**Proteome of human MV4-11 leukemia cells after FKBP12- and BRD4-targeting PROTACs with or without the bifunctional binder a1dj**

MV4-11 is a human acute leukemia cell line of myelomonocytic character. Here the cells were pretreated for five hours with PROTAC 5a1, which degrades the immunophilin FKBP12, with PROTAC 43, which degrades the BET bromodomain protein BRD4, with both, or with DMSO. They were then exposed for two hours to a1dj or to DMSO. a1dj is a heterobifunctional molecule that joins a JQ1-derived BET bromodomain ligand to an FKBP12 ligand, and abundant intracellular FKBP12 is thought to trap it inside cells.

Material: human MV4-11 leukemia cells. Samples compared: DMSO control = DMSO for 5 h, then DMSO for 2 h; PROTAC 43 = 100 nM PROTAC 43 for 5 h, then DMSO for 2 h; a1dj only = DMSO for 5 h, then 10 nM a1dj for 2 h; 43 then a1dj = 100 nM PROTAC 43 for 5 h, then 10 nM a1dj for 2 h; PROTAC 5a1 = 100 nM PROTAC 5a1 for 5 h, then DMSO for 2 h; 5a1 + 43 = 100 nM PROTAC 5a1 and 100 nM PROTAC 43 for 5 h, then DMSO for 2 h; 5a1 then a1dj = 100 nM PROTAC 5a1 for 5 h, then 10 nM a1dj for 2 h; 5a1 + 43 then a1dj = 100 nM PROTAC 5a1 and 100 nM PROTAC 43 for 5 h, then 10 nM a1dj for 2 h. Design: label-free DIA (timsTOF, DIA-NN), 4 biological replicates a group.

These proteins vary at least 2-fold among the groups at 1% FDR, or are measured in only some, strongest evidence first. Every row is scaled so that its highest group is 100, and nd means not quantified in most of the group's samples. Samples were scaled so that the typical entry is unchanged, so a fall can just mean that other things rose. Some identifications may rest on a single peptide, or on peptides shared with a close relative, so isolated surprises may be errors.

gene	protein_name	DMSO control	PROTAC 43	a1dj only	43 then a1dj	PROTAC 5a1	5a1 + 43	5a1 then a1dj	5a1 + 43 then a1dj
FKBP1A	Peptidyl-prolyl cis-trans isomerase FKBP1A	73	86	72	100	5	11	6	11
BRD4	Bromodomain-containing protein 4	97	16	100	8	96	14	100	15
BRD3	Bromodomain-containing protein 3	90	nd	100	9	88	nd	93	nd
TP53	Cellular tumor antigen p53	22	100	22	98	22	84	26	88
FYTTD1	UAP56-interacting factor	100	35	97	38	97	33	99	34
BRD2	Bromodomain-containing protein 2	90	35	100	24	86	nd	86	56
NOP53	Ribosome biogenesis protein NOP53	94	49	81	47	90	60	100	55
CCNB1	G2/mitotic-specific cyclin-B1	87	45	75	59	100	45	86	60
LENG1	Leukocyte receptor cluster member 1	91	40	97	44	91	51	100	40
IRF9	Interferon regulatory factor 9	91	37	92	42	85	62	100	54
AMIGO3	Amphoterin-induced protein 3	89	48	95	28	100	38	73	55
FEM1B	Protein fem-1 homolog B	93	43	86	38	87	64	100	48
PPP1R11	E3 ubiquitin-protein ligase PPP1R11	100	80	99	75	87	63	68	31
CDC20	Cell division cycle protein 20 homolog	90	66	94	48	91	69	100	57
TNFSF9	Tumor necrosis factor ligand superfamily member 9	92	38	97	69	75	51	100	82
SPIN4	Spindlin-4	100	70	84	70	92	65	75	38
ELF4	ETS-related transcription factor Elf-4	84	66	77	67	74	43	100	52
LRR1	Leucine-rich repeat protein 1	83	45	93	63	100	48	83	58
CCDC137	Coiled-coil domain-containing protein 137	100	54	77	41	88	51	87	51
PTMA	Prothymosin alpha	64	72	52	64	58	69	42	100
RNF181	E3 ubiquitin-protein ligase RNF181	98	67	100	46	92	84	94	73
TCAF1	TRPM8 channel-associated factor 1	86	45	100	64	97	73	83	53
BUB1B	Mitotic checkpoint serine/threonine-protein kinase BUB1 beta	78	52	83	50	100	61	80	58
TAF7	Transcription initiation factor TFIID subunit 7	88	48	84	59	87	64	100	73

FKBP1A drops to a small fraction of its control level in every group that received 5a1, which confirms the expected FKBP12 degradation. BRD4 is strongly reduced in every group that received PROTAC 43, and BRD2 and BRD3 are also lower or not detected there. TP53 rises in the same groups, while several mitotic proteins such as CCNB1 and CDC20 are modestly lower; the short a1dj exposure on its own leaves the proteome largely unchanged.